# Polar metabolites in the cecum of male C57BL/6J mice fed chow, high-fat, high-sucrose or high-fat high-sucrose diets for 30 weeks

Male C57BL/6J mice were placed at 8 weeks of age on one of four diets: standard chow, a high-fat diet, a high-sucrose diet, or a combined high-fat high-sucrose (western-style) diet. After 30 weeks the cecum was collected, clamped and snap-frozen. Polar metabolites were then measured by targeted HILIC LC-MS/MS in positive ion mode using multiple reaction monitoring. The cecum is the main site of microbial fermentation in the mouse gut, so its metabolites reflect diet, host tissue and gut bacteria together.

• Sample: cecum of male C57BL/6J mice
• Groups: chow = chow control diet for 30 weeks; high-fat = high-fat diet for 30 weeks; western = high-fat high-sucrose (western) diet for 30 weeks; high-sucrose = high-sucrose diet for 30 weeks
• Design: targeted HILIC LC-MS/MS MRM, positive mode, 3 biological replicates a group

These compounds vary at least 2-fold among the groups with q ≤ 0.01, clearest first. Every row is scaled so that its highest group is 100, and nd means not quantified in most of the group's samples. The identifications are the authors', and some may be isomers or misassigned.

| Metabolite | chow | high-fat | western | high-sucrose |
| --- | --- | --- | --- | --- |
| Riboflavin | 21 | 57 | 100 | 31 |
| Thiamine | 33 | 100 | 95 | 45 |
| Spermine | 60 | 100 | 94 | 26 |
| ADMA | 61 | 100 | 95 | 26 |
| Phenylalanine | 31 | 71 | 100 | 54 |
| Isoleucine | 33 | 62 | 100 | 60 |
| Methionine | 33 | 64 | 100 | 57 |
| Adenosine | 100 | 75 | 31 | 51 |
| Leucine or Isoleucine | 35 | 65 | 100 | 58 |
| Aspartic acid | 74 | 100 | 91 | 42 |

The B vitamins riboflavin and thiamine are highest in the two high-fat groups and lowest in chow-fed mice, which may reflect differences in the vitamin content of the diets as much as host or microbial metabolism. Essential amino acids, including phenylalanine, isoleucine and methionine, peak under the high-fat high-sucrose diet at about three times their chow level, whereas adenosine is highest in chow-fed mice. Chow usually differs from fat- or sugar-enriched formulations in fibre and other components as well, so not every difference from chow need stem from fat or sucrose alone.